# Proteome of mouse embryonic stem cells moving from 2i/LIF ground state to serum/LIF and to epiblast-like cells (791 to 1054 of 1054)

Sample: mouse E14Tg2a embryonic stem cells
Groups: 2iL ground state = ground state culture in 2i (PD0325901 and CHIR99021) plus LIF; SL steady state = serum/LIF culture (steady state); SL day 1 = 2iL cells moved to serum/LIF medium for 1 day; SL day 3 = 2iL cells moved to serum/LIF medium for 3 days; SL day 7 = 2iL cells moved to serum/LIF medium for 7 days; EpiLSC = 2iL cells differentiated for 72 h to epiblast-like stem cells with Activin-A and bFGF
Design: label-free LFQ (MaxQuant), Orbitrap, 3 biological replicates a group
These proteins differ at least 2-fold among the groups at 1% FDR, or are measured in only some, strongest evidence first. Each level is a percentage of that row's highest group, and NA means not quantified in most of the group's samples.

| Gene | Protein | 2iL ground state | SL steady state | SL day 1 | SL day 3 | SL day 7 | EpiLSC |
| --- | --- | --- | --- | --- | --- | --- | --- |
| Abcd3 | ATP-binding cassette sub-family D member 3 | 100 | 55 | 53 | 46 | 56 | 42 |
| 2200002D01Rik | RIKEN cDNA 2200002D01 gene | NA | 24 | 100 | NA | 39 | NA |
| Mpc2 | Mitochondrial pyruvate carrier 2 | 94 | 29 | 100 | 34 | 43 | NA |
| Uqcc3 | Ubiquinol-cytochrome-c reductase complex assembly factor 3 | 100 | 67 | NA | NA | 36 | 76 |
| Actbl2 | Beta-actin-like protein 2 | 27 | 71 | 100 | 69 | 52 | 63 |
| Tmem254 | Transmembrane protein 254 | 40 | 37 | 39 | 66 | 70 | 100 |
| Riok2 | Serine/threonine-protein kinase RIO2 | 44 | 100 | 66 | 62 | 74 | 52 |
| Lgmn | Legumain | 100 | NA | 55 | NA | 74 | 40 |
| Dock6 | Dedicator of cytokinesis protein 6 | 100 | 65 | 66 | 50 | 72 | 42 |
| Cripto | Teratocarcinoma-derived growth factor | NA | 31 | 60 | 100 | 68 | 42 |
| Stk38 | Serine/threonine-protein kinase 38 | 100 | 49 | 62 | 75 | 60 | 87 |
| Cbs | Cystathionine beta-synthase | 83 | 76 | 71 | 66 | 100 | 43 |
| Diaph3 | Protein diaphanous homolog 3 | 100 | 62 | 51 | 42 | 49 | 53 |
| Ccdc117 | Coiled-coil domain-containing protein 117 | 60 | 46 | 99 | 76 | 68 | 100 |
| Tpd52l1 | Tumor protein D53 | 91 | 33 | 100 | 76 | 53 | 52 |
| Chchd5 | Coiled-coil-helix-coiled-coil-helix domain-containing protein 5 | 32 | 27 | 57 | 24 | 29 | 100 |
| Gfm2 | Ribosome-releasing factor 2, mitochondrial | 48 | 94 | 70 | 100 | 92 | 97 |
| Gpd1l | Glycerol-3-phosphate dehydrogenase 1-like protein | 41 | 44 | 87 | 100 | 89 | 77 |
| Ccne1 | G1/S-specific cyclin-E1 | 40 | 46 | 100 | 41 | 40 | 38 |
| Sec11a | Signal peptidase complex catalytic subunit SEC11A | 100 | 66 | 50 | 47 | 54 | 50 |
| Sqstm1 | Sequestosome-1 | 49 | 65 | 100 | 61 | 62 | 74 |
| Mical1 | [F-actin]-monooxygenase MICAL1 | 100 | 53 | 75 | 67 | 50 | 46 |
| Cdc45 | Cell division control protein 45 homolog | 100 | 53 | 67 | 76 | 46 | 64 |
| Cks2 | Cyclin-dependent kinases regulatory subunit 2 | 79 | 60 | 79 | 37 | 41 | 100 |
| Sntb2 | Beta-2-syntrophin | 96 | 50 | 96 | 93 | 100 | 82 |
| Luzp1 | Leucine zipper protein 1 | 50 | 100 | 84 | 67 | 72 | 68 |
| Xlr5c | X-linked lymphocyte-regulated protein 5C | 49 | NA | 51 | 92 | 65 | 100 |
| Wwc2 | Protein WWC2 | 91 | 44 | 92 | 69 | 59 | 100 |
| Ccnl1 | Cyclin-L1 | 72 | 98 | 100 | 80 | 44 | 65 |
| Cttnbp2nl | CTTNBP2 N-terminal-like protein | 38 | 100 | 60 | NA | 75 | 56 |
| Gfpt1 | Glutamine--fructose-6-phosphate aminotransferase [isomerizing] 1 | 74 | 47 | 100 | 89 | 89 | 60 |
| Tfeb | Transcription factor EB | 96 | 100 | 60 | 74 | 45 | 53 |
| Paip1 | Polyadenylate-binding protein-interacting protein 1 | 67 | 62 | 100 | 46 | 58 | 50 |
| Cetn2 | Centrin-2 | 27 | 48 | 45 | 36 | 35 | 100 |
| Map1a | Microtubule-associated protein 1A | 36 | 74 | 93 | 100 | 72 | 92 |
| Phyh | Phytanoyl-CoA dioxygenase, peroxisomal | 100 | 36 | NA | 54 | NA | 97 |
| Ntmt1 | N-terminal Xaa-Pro-Lys N-methyltransferase 1 | 60 | 69 | 49 | 73 | 83 | 100 |
| Eif4ebp2 | Eukaryotic translation initiation factor 4E-binding protein 2 | 45 | 98 | 64 | 62 | 54 | 100 |
| Slc29a1 | Equilibrative nucleoside transporter 1 | 55 | 98 | 100 | 57 | 50 | 59 |
| Chchd10 | Coiled-coil-helix-coiled-coil-helix domain containing 10 | 100 | 45 | 53 | 45 | 52 | 94 |
| Ltv1 | Protein LTV1 homolog | 49 | 100 | 65 | 63 | 58 | 62 |
| Mindy3 | Ubiquitin carboxyl-terminal hydrolase MINDY-3 | 34 | 67 | NA | NA | 100 | NA |
| Hmgn2 | Non-histone chromosomal protein HMG-17 | 100 | 44 | 32 | 47 | NA | 40 |
| Psap | Prosaposin | 100 | 48 | 59 | 40 | 69 | 77 |
| Cbfb | Core-binding factor subunit beta | 72 | 62 | 100 | 54 | 47 | 79 |
| Ergic2 | Endoplasmic reticulum-Golgi intermediate compartment protein 2 | 100 | 61 | 87 | 55 | 68 | 40 |
| Bin1 | Myc box-dependent-interacting protein 1 | 51 | 100 | NA | 68 | 39 | 63 |
| Coa3 | Cytochrome c oxidase assembly factor 3 homolog, mitochondrial | 100 | 47 | NA | 41 | 44 | 33 |
| Nipsnap3b | Protein NipSnap homolog 3B | 100 | 44 | 78 | 62 | 73 | 60 |
| Zc3h8 | Zinc finger CCCH domain-containing protein 8 | 46 | 72 | 58 | 97 | 95 | 100 |
| Serpinb6c | Serpinb6c protein | 46 | 100 | NA | NA | 83 | NA |
| Ftsj1 | tRNA (cytidine(32)/guanosine(34)-2'-O)-methyltransferase | 53 | 100 | 65 | 60 | 46 | 64 |
| Tp53 | Cellular tumor antigen p53 | NA | 41 | 100 | 64 | 67 | 97 |
| Etfdh | Electron transfer flavoprotein-ubiquinone oxidoreductase, mitochondrial | 73 | 47 | 100 | 86 | 48 | 56 |
| Slx9 | Ribosome biogenesis protein SLX9 homolog | 46 | 100 | 86 | 80 | 78 | 85 |
| Id1 | DNA-binding protein inhibitor ID-1 | NA | 39 | 100 | NA | NA | NA |
| Nkrf | NF-kappa-B-repressing factor | 41 | 100 | 47 | 55 | 57 | 59 |
| Rbm4/Rbm4b | RNA-binding protein 4 | 43 | 61 | 65 | 63 | 63 | 100 |
| Ints11 | Integrator complex subunit 11 | 44 | 60 | 62 | 100 | 45 | 92 |
| Polr2j | DNA-directed RNA polymerase II subunit RPB11 | 40 | 97 | 100 | 49 | 50 | 87 |
| Naf1 | H/ACA ribonucleoprotein complex non-core subunit NAF1 | 50 | 48 | 61 | 74 | 36 | 100 |
| Aen | Apoptosis-enhancing nuclease | 48 | 82 | 96 | 84 | 83 | 100 |
| Stam | Signal transducing adapter molecule 1 | 100 | 61 | 72 | 54 | 40 | NA |
| Coq6 | Ubiquinone biosynthesis monooxygenase COQ6, mitochondrial | 88 | 50 | 46 | 29 | 100 | 57 |
| Pdxk | Pyridoxal kinase | 100 | 44 | 68 | 57 | 49 | 68 |
| Timm9 | Mitochondrial import inner membrane translocase subunit Tim9 | 39 | 52 | 45 | 48 | 32 | 100 |
| Brwd1 | Bromodomain and WD repeat-containing protein 1 | 96 | 50 | 100 | 63 | 64 | 46 |
| Slc6a6 | Sodium- and chloride-dependent taurine transporter | 100 | 51 | NA | 45 | 68 | 46 |
| Ifrd1 | Interferon-related developmental regulator 1 | 38 | 46 | 59 | 51 | 49 | 100 |
| Grtp1 | Growth hormone-regulated TBC protein 1 | 100 | 65 | 55 | 59 | 66 | 46 |
| Fkbp11 | Peptidyl-prolyl cis-trans isomerase FKBP11 | 41 | 55 | NA | 91 | 100 | NA |
| Atp5pf | ATP synthase peripheral stalk subunit F6, mitochondrial | 100 | 65 | 56 | 37 | 63 | 74 |
| Cdc123 | Translation initiation factor eIF2 assembly protein | 39 | 100 | 54 | 65 | 62 | 51 |
| Atg4b | Cysteine protease ATG4B | 100 | 70 | 74 | 47 | 58 | 46 |
| Sec11c | Signal peptidase complex catalytic subunit SEC11C | 44 | NA | 100 | 83 | 67 | 60 |
| Kdelr2/Kdelr1 | ER lumen protein-retaining receptor 2 | 100 | 63 | 78 | 46 | NA | 39 |
| Zscan4f/Zscan4c | Zinc finger and SCAN domain containing protein 4F | NA | 61 | 46 | 91 | NA | 100 |
| Ppp4r3b | Serine/threonine-protein phosphatase 4 regulatory subunit 3B | 83 | 50 | 100 | 77 | 61 | 79 |
| Bcl2l1 | Bcl-2-like protein 1 | 37 | 54 | 100 | NA | NA | NA |
| Cpped1 | Serine/threonine-protein phosphatase CPPED1 | 100 | 55 | 67 | 39 | 58 | 52 |
| Elp6 | Elongator complex protein 6 | 49 | 100 | NA | 42 | 38 | 44 |
| Bid | BH3-interacting domain death agonist | 100 | 68 | 73 | 55 | 69 | 41 |
| Gsk3a | Glycogen synthase kinase-3 alpha | 45 | 99 | 91 | 100 | 76 | 98 |
| Ifitm2 | Interferon-induced transmembrane protein 2 | 46 | NA | NA | 100 | 84 | NA |
| Hdhd5 | Haloacid dehalogenase-like hydrolase domain-containing 5 | 100 | 40 | 87 | 84 | 74 | 63 |
| Cox5b | Cytochrome c oxidase subunit 5B, mitochondrial | 63 | 85 | 61 | 46 | 68 | 100 |
| Alg2 | Alpha-1,3/1,6-mannosyltransferase ALG2 | 64 | 57 | 100 | 74 | 44 | 48 |
| Tram1 | Translocating chain-associated membrane protein 1 | 57 | 79 | 42 | 50 | 100 | 41 |
| FRRS1 | Ferric-chelate reductase 1 | 100 | 33 | NA | NA | 60 | NA |
| Brd1 | Bromodomain-containing protein 1 | 100 | 77 | 63 | 43 | 60 | 48 |
| Dhcr24 | Delta(24)-sterol reductase | 64 | 49 | 61 | 76 | 69 | 100 |
| Sdf4 | 45 kDa calcium-binding protein | 48 | 91 | 100 | 89 | 71 | 89 |
| Maged2 | Melanoma-associated antigen D1 | 76 | 100 | 45 | 40 | 42 | NA |
| Sec63 | Translocation protein SEC63 homolog | 43 | 76 | 58 | 100 | 83 | 76 |
| Tst | Thiosulfate sulfurtransferase | 100 | 54 | 74 | 77 | 92 | 45 |
| Nol12 | Nucleolar protein 12 | 64 | NA | NA | NA | 100 | 41 |
| Ndufs4 | NADH dehydrogenase [ubiquinone] iron-sulfur protein 4, mitochondrial | 65 | 31 | 100 | 46 | 40 | 54 |
| Ppp2r2d | Serine/threonine-protein phosphatase 2A 55 kDa regulatory subunit B delta isoform | 49 | 86 | 80 | 100 | 80 | 98 |
| Rtn3 | Reticulon-3 | 50 | 85 | 55 | 75 | 62 | 100 |
| Mkrn1 | E3 ubiquitin-protein ligase makorin-1 | 42 | 55 | 100 | 74 | 64 | 63 |
| Ntpcr | Cancer-related nucleoside-triphosphatase homolog | 47 | 50 | 49 | 61 | 85 | 100 |
| Cog6 | Conserved oligomeric Golgi complex subunit 6 | 83 | 56 | 56 | 47 | 100 | 43 |
| Ubr1 | E3 ubiquitin-protein ligase UBR1 | 44 | 100 | 75 | 71 | 49 | 53 |
| Gnpat | Dihydroxyacetone phosphate acyltransferase | 59 | 50 | 61 | 74 | 78 | 100 |
| Cmc2 | COX assembly mitochondrial protein 2 homolog | 100 | 49 | 51 | 69 | 93 | 69 |
| Mrps2 | Small ribosomal subunit protein uS2m | 100 | 50 | 56 | 62 | 77 | 60 |
| Ldb1 | LIM domain-binding protein 1 | 46 | 100 | 77 | 69 | 56 | 83 |
| Rcor1 | REST corepressor 1 | 60 | 47 | 100 | 75 | 52 | 82 |
| Obscn | Obscurin | 42 | 70 | 83 | 85 | 84 | 100 |
| Gstm3 | Glutathione S-transferase Mu 3 | 100 | 38 | NA | NA | NA | NA |
| Pole2 | DNA polymerase epsilon subunit 2 | 62 | 52 | NA | NA | 40 | 100 |
| Mpdu1 | Mannose-P-dolichol utilization defect 1 protein | 100 | 43 | 69 | 71 | 53 | 62 |
| Ibtk | Inhibitor of Bruton tyrosine kinase | 100 | 39 | NA | 66 | 38 | NA |
| Rpl22l1 | Ribosomal protein eL22-like 1 | 49 | 86 | 77 | 100 | 60 | 63 |
| Rrn3 | RNA polymerase I-specific transcription initiation factor RRN3 | 43 | 57 | 100 | 98 | 65 | 86 |
| Wdr91 | WD repeat-containing protein 91 | 100 | 40 | 65 | 54 | 67 | 73 |
| Map2k7 | Dual specificity mitogen-activated protein kinase kinase 7 | 90 | 48 | 90 | 92 | 60 | 100 |
| Rad23a | UV excision repair protein RAD23 homolog A | 99 | 46 | 98 | 100 | 62 | 86 |
| Pla2g15 | Lysosomal phospholipase A and acyltransferase | 93 | 41 | 71 | 100 | 70 | 80 |
| Bard1 | BRCA1-associated RING domain protein 1 | 100 | 32 | NA | NA | NA | NA |
| Ndufa12 | NADH dehydrogenase [ubiquinone] 1 alpha subcomplex subunit 12 | 100 | 45 | 62 | 54 | 74 | 66 |
| Sall1 | Sal-like protein 1 | 63 | 48 | 59 | 88 | 52 | 100 |
| Ube2h | Ubiquitin-conjugating enzyme E2 H | 55 | 49 | 68 | 67 | 100 | 94 |
| Znrf2 | E3 ubiquitin-protein ligase ZNRF2 | 84 | 47 | 91 | 100 | 85 | 96 |
| Slc4a7 | Sodium bicarbonate cotransporter 3 | 46 | 87 | 54 | 55 | 100 | 73 |
| Ghitm | Growth hormone-inducible transmembrane protein | NA | 45 | 72 | 77 | 70 | 100 |
| Dmtn | Dematin | 100 | 46 | 44 | NA | 47 | 38 |
| Mapre2 | Microtubule-associated protein RP/EB family member 2 | 80 | 66 | 42 | 59 | 100 | 65 |
| Prorsd1 | Prolyl-tRNA synthetase associated domain-containing protein 1 | 71 | 95 | 83 | 78 | 42 | 100 |
| Nhsl3 | NHS-like protein 3 | 100 | 46 | 71 | NA | NA | 49 |
| Inppl1 | Phosphatidylinositol 3,4,5-trisphosphate 5-phosphatase 2 | 45 | 72 | 100 | 72 | 70 | 86 |
| Cirbp | Cold-inducible RNA-binding protein | 100 | 53 | 77 | 49 | 56 | 61 |
| Aldoc | Fructose-bisphosphate aldolase C | 100 | 91 | 46 | 45 | 59 | 51 |
| Cdca5 | Sororin | 77 | 73 | 89 | 60 | 48 | 100 |
| Hnrnph2 | Heterogeneous nuclear ribonucleoprotein H2 | 47 | 100 | 49 | 62 | 59 | 51 |
| Pask | PAS domain-containing serine/threonine-protein kinase | 48 | 60 | 60 | 83 | 88 | 100 |
| Sf3b5 | Splicing factor 3B subunit 5 | 91 | 100 | 54 | 42 | 68 | 79 |
| Setd6 | N-lysine methyltransferase SETD6 | 75 | 55 | NA | 70 | 100 | 47 |
| Casp7 | Caspase-7 | 92 | 75 | 100 | 59 | 45 | 57 |
| Raf1 | RAF proto-oncogene serine/threonine-protein kinase | 69 | 49 | 100 | 72 | 69 | 77 |
| Gtf2b | Transcription initiation factor IIB | 97 | 76 | 100 | 83 | 44 | 80 |
| Usp37 | Ubiquitin carboxyl-terminal hydrolase 37 | 100 | 43 | 49 | NA | 41 | NA |
| Agpat5 | 1-acyl-sn-glycerol-3-phosphate acyltransferase epsilon | NA | 36 | 100 | 52 | NA | 74 |
| Fads1 | Acyl-CoA (8-3)-desaturase | 100 | 43 | NA | NA | 52 | NA |
| Espl1 | Separin | 50 | 86 | 91 | 78 | 79 | 100 |
| Vma12 | Vacuolar ATPase assembly protein VMA12 | 100 | 42 | 67 | 69 | 64 | 52 |
| Tango6 | Transport and Golgi organization protein 6 homolog | 58 | 65 | 48 | 67 | 100 | 70 |
| Akap8l | A-kinase anchor protein 8-like | 52 | 88 | 55 | 49 | 57 | 100 |
| Prkcd | Protein kinase C delta type | 89 | 45 | 59 | 76 | 61 | 100 |
| Rnf138 | E3 ubiquitin-protein ligase RNF138 | 47 | 56 | 100 | 64 | 58 | 51 |
| Nid1 | Nidogen-1 | 100 | 55 | 51 | 46 | 87 | NA |
| Tfap2c | Transcription factor AP-2 gamma | 86 | 37 | NA | 84 | 100 | 58 |
| Cox17 | Cytochrome c oxidase copper chaperone | 100 | 40 | 80 | NA | NA | 97 |
| Trmt61a | tRNA (adenine(58)-N(1))-methyltransferase catalytic subunit TRMT61A | 100 | 42 | 94 | 68 | 44 | 83 |
| Mrps24 | Small ribosomal subunit protein uS3m | 100 | 70 | 70 | 43 | 91 | 59 |
| Tor1aip1 | Torsin-1A-interacting protein 1 | 67 | 100 | 66 | 48 | 59 | 55 |
| Gclc | Glutamate--cysteine ligase catalytic subunit | 57 | 49 | 64 | 80 | 61 | 100 |
| Ptprf | Receptor-type tyrosine-protein phosphatase F | 53 | 46 | NA | 57 | 100 | 79 |
| Naa16 | N-alpha-acetyltransferase 16, NatA auxiliary subunit | 66 | 100 | 47 | 67 | 77 | 57 |
| Spry4 | Protein sprouty homolog 4 | NA | 63 | 100 | 52 | 45 | NA |
| Ipo8 | Importin-8 | 50 | 59 | 70 | 74 | 100 | 61 |
| Cds2 | Phosphatidate cytidylyltransferase 2 | 36 | 61 | 48 | 100 | 59 | 95 |
| Pole4 | DNA polymerase epsilon subunit 4 | 81 | 50 | 100 | 53 | 60 | 83 |
| Elmod2 | ELMO domain-containing protein 2 | 100 | 65 | 99 | 48 | 70 | 78 |
| Hus1 | Checkpoint protein HUS1 | 100 | 56 | 58 | 61 | 91 | 46 |
| Dhx40 | Probable ATP-dependent RNA helicase DHX40 | 66 | 47 | 100 | 91 | 84 | 95 |
| Med23 | Mediator of RNA polymerase II transcription subunit 23 | 49 | 79 | 70 | 81 | 76 | 100 |
| Cd9 | CD9 antigen | 84 | 47 | 100 | 73 | 83 | 78 |
| Nanp | N-acylneuraminate-9-phosphatase | 100 | 77 | 72 | 59 | NA | 47 |
| Nceh1 | Neutral cholesterol ester hydrolase 1 | 100 | 49 | 78 | 63 | 67 | 68 |
| Nedd4l | E3 ubiquitin-protein ligase NEDD4-like | 47 | 64 | 100 | 66 | 69 | 80 |
| Ggct | Gamma-glutamylcyclotransferase | 46 | 57 | 44 | 77 | 100 | 58 |
| Hibch | 3-hydroxyisobutyryl-CoA hydrolase, mitochondrial | 62 | 100 | 50 | 51 | 65 | 45 |
| Mindy1 | Ubiquitin carboxyl-terminal hydrolase MINDY-1 | 100 | 61 | 85 | 66 | 57 | 39 |
| Trh | Pro-thyrotropin-releasing hormone | NA | NA | NA | 100 | 89 | 45 |
| Hmgcl | Hydroxymethylglutaryl-CoA lyase, mitochondrial | 100 | 48 | NA | 52 | 70 | 60 |
| Mrrf | Ribosome-recycling factor, mitochondrial | 47 | 70 | 65 | 84 | 100 | 75 |
| Pgpep1 | Pyroglutamyl-peptidase 1 | 100 | 36 | 76 | 44 | 97 | 56 |
| Wdr55 | WD repeat-containing protein 55 | 44 | 91 | 84 | 100 | 81 | 69 |
| Alkbh5 | RNA demethylase ALKBH5 | 100 | 48 | 55 | 64 | 73 | 67 |
| Sec24d | SEC24 homolog D, COPII coat complex component | 53 | 50 | 75 | 99 | 100 | 91 |
| Cnot7 | CCR4-NOT transcription complex subunit 7 | 100 | 49 | 70 | 56 | 67 | 89 |
| Ndufaf7 | Protein arginine methyltransferase NDUFAF7, mitochondrial | 67 | 47 | 54 | NA | 75 | 100 |
| Tle3 | Transducin-like enhancer protein 3 | 100 | 84 | 74 | 49 | 74 | 55 |
| A430005L14Rik | UPF0688 protein C1orf174 homolog | 68 | 100 | 48 | 60 | 74 | 64 |
| Bphl | Serine hydrolase BPHL | 100 | 43 | 45 | 38 | 51 | 95 |
| Enox1 | Ecto-NOX disulfide-thiol exchanger 1 | NA | 58 | 100 | 81 | 48 | 85 |
| Pias2 | E3 SUMO-protein ligase PIAS2 | 73 | 55 | 100 | 74 | 49 | 79 |
| Eps15 | Epidermal growth factor receptor substrate 15 | 100 | 48 | 80 | 54 | 72 | 54 |
| Cep43 | Centrosomal protein 43 | 74 | 68 | 48 | 73 | 82 | 100 |
| Skp2 | S-phase kinase-associated protein 2 | NA | 100 | 56 | 44 | 62 | 46 |
| Zfp976 | Zinc finger protein 976 | 46 | 100 | 41 | 54 | 63 | 40 |
| Lrr1 | Leucine-rich repeat protein 1 | 100 | 50 | 79 | 42 | 52 | NA |
| Ociad1 | OCIA domain-containing protein 1 | 100 | 75 | 70 | 47 | 56 | 89 |
| Acad11 | Acyl-CoA dehydrogenase family member 11 | 52 | 67 | 100 | 65 | 61 | 45 |
| Prmt9 | Protein arginine N-methyltransferase 9 | 54 | 46 | 64 | 48 | 78 | 100 |
| Anapc10 | Anaphase-promoting complex subunit 10 | 60 | 100 | 69 | 53 | 67 | 41 |
| Des | Desmin | NA | 100 | NA | NA | 46 | NA |
| Coq3 | Ubiquinone biosynthesis O-methyltransferase, mitochondrial | 100 | 56 | 58 | 73 | 47 | NA |
| Carmil1 | F-actin-uncapping protein LRRC16A | 47 | 47 | 62 | 100 | 68 | 79 |
| Flot2 | Flotillin-2 | 44 | 84 | 91 | 67 | 100 | 86 |
| Rhox9 | Homeobox protein GPBOX | NA | NA | NA | 46 | 100 | 60 |
| BC005624 | Splicing factor C9orf78 homolog | 100 | 48 | 64 | 60 | 71 | 81 |
| E2f4 | Transcription factor E2F4 | 50 | 81 | 100 | 73 | 73 | 94 |
| Cdc37l1 | Hsp90 co-chaperone Cdc37-like 1 | 100 | 49 | 68 | 59 | 44 | 54 |
| Zmym1 | Zinc finger, MYM domain containing 1 | 56 | 49 | 100 | 83 | 60 | 79 |
| Pttg1ip | Pituitary tumor-transforming gene 1 protein-interacting protein | 50 | 100 | NA | NA | 87 | NA |
| Fbxw8 | F-box/WD repeat-containing protein 8 | 56 | 100 | 95 | 45 | 53 | 70 |
| Mtpn | Myotrophin | 100 | 64 | 78 | 49 | 90 | 79 |
| Esco2 | N-acetyltransferase ESCO2 | 100 | 51 | 46 | 68 | 64 | 63 |
| Tada3 | Transcriptional adapter 3 | 100 | 54 | 56 | 47 | 73 | 52 |
| Cnpy3 | Protein canopy homolog 3 | 100 | 57 | 58 | 49 | 65 | 52 |
| Otud6a | OTU domain-containing protein 6A | NA | NA | 100 | NA | NA | 46 |
| Htra2 | Serine protease HTRA2, mitochondrial | 54 | 50 | 100 | 74 | 74 | 76 |
| Dpp9 | Dipeptidyl peptidase 9 | 45 | 100 | 74 | 70 | 61 | 77 |
| Sh3bp4 | SH3 domain-binding protein 4 | NA | NA | 100 | 43 | NA | 42 |
| Cecr2 | Chromatin remodeling regulator CECR2 | 78 | 41 | 61 | 77 | 100 | 77 |
| Plp2 | Proteolipid protein 2 | 100 | 72 | NA | 48 | NA | NA |
| Zfp989 | Zinc finger protein 989 | 48 | 57 | 100 | 77 | 52 | 46 |
| Tmx1 | Thioredoxin-related transmembrane protein 1 | 45 | 85 | 99 | 60 | 100 | 75 |
| Q6PIU9 | Uncharacterized protein FLJ45252 homolog | 64 | 46 | 100 | 62 | 76 | 62 |
| Eps8l2 | Epidermal growth factor receptor kinase substrate 8-like protein 2 | 100 | 42 | NA | NA | 93 | 57 |
| 1700013H16Rik | RIKEN cDNA 1700013H16 gene | 100 | NA | 50 | 45 | NA | 64 |
| Nme4 | Nucleoside diphosphate kinase, mitochondrial | 70 | 71 | 49 | 67 | 68 | 100 |
| Zfx | Zinc finger X-chromosomal protein | 100 | 43 | 47 | 49 | 53 | 45 |
| Castor1 | Cytosolic arginine sensor for mTORC1 subunit 1 | 62 | 46 | 49 | 78 | 69 | 100 |
| Cbx1 | Chromobox protein homolog 1 | 58 | 58 | 50 | 81 | 75 | 100 |
| Nudt19 | Acyl-coenzyme A diphosphatase NUDT19 | 100 | 47 | 45 | 73 | NA | 61 |
| Phaf1 | Phagosome assembly factor 1 | 100 | 65 | 68 | 46 | 77 | NA |
| Tbc1d1 | TBC1 domain family member 1 | 84 | 49 | 100 | 75 | 72 | 92 |
| Cask | Peripheral plasma membrane protein CASK | 74 | 100 | 42 | 65 | 45 | 57 |
| Ankzf1 | tRNA endonuclease ANKZF1 | 54 | 100 | 51 | 46 | 76 | 47 |
| Rab5b | Ras-related protein Rab-5B | 100 | 71 | 62 | 49 | 68 | 49 |
| Cfl2 | Cofilin-2 | 77 | 100 | 70 | 43 | 84 | 71 |
| Pwwp3a | PWWP domain-containing DNA repair factor 3A | 100 | 48 | 83 | 60 | 70 | 90 |
| Bcl10 | B-cell lymphoma/leukemia 10 | 100 | 48 | 56 | 52 | NA | 87 |
| Coasy | Bifunctional coenzyme A synthase | 100 | 48 | 61 | 53 | 80 | 69 |
| Fnbp1 | Formin-binding protein 1 | 100 | 57 | 70 | 61 | 53 | 44 |
| Rxrb/Rxra/Rxrg | Retinoic acid receptor RXR-beta | 90 | 100 | 76 | 60 | 94 | 47 |
| Taf4 | TATA-box binding protein associated factor 4 | 47 | 65 | 100 | NA | 70 | 82 |
| Trim44 | Tripartite motif-containing protein 44 | NA | 45 | 100 | NA | NA | NA |
| Dhx32 | Putative pre-mRNA-splicing factor ATP-dependent RNA helicase DHX32 | 100 | 48 | NA | NA | 58 | 89 |
| Dpm3 | Dolichol-phosphate mannosyltransferase subunit 3 | 100 | 79 | 65 | NA | 55 | 48 |
| Med24 | Mediator of RNA polymerase II transcription subunit 24 | NA | 54 | 49 | 68 | 56 | 100 |
| Hint2 | Adenosine 5'-monophosphoramidase HINT2 | 100 | 60 | 60 | 46 | 48 | NA |
| Uri1 | Unconventional prefoldin RPB5 interactor | 57 | 51 | 51 | 50 | 84 | 100 |
| Smim26 | Gene model 561, (NCBI) | 100 | 47 | NA | 54 | NA | 70 |
| Naa12 | N-terminal amino-acid N(alpha)-acetyltransferase NatA | 73 | 78 | 100 | 77 | NA | 46 |
| Nav1 | Neuron navigator 1 | NA | NA | 100 | NA | 48 | 60 |
| Smarcal1 | SWI/SNF-related matrix-associated actin-dependent regulator of chromatin subfamily A-like protein 1 | 47 | 92 | 64 | 54 | 100 | 53 |
| Abcb6 | ATP-binding cassette sub-family B member 6 | 70 | 56 | 100 | 68 | 48 | 57 |
| Arid3b | AT-rich interactive domain-containing protein 3B | 49 | 100 | NA | NA | NA | 91 |
| Acap2 | Arf-GAP with coiled-coil, ANK repeat and PH domain-containing protein 2 | 80 | 89 | 100 | 77 | 79 | 49 |
| Gmeb1 | Glucocorticoid modulatory element-binding protein 1 | NA | 47 | 100 | 62 | NA | NA |
| Erap1 | Endoplasmic reticulum aminopeptidase 1 | NA | 100 | NA | 49 | NA | 89 |
| Uba1y | Ubiquitin-like modifier-activating enzyme 1 Y | 100 | NA | 65 | 49 | NA | 89 |
| Riok1 | Serine/threonine-protein kinase RIO1 | 49 | 87 | 100 | 68 | 81 | 68 |
| Mtss1 | Protein MTSS 1 | 80 | 100 | 50 | 57 | 58 | 62 |
| Tomm5 | Mitochondrial import receptor subunit TOM5 homolog | 100 | 76 | 69 | 76 | 65 | NA |
| Lsm6 | U6 snRNA-associated Sm-like protein LSm6 | 100 | NA | 67 | 46 | NA | 87 |
| Prps1l1 | Ribose-phosphate pyrophosphokinase | 100 | 91 | NA | NA | NA | NA |
| Cdc42bpg | Serine/threonine-protein kinase MRCK gamma | 88 | NA | NA | 88 | 100 | 95 |
| Tspan6 | Tetraspanin-6 | NA | 100 | NA | NA | NA | NA |
| Abracl | Costars family protein ABRACL | NA | 100 | NA | NA | NA | NA |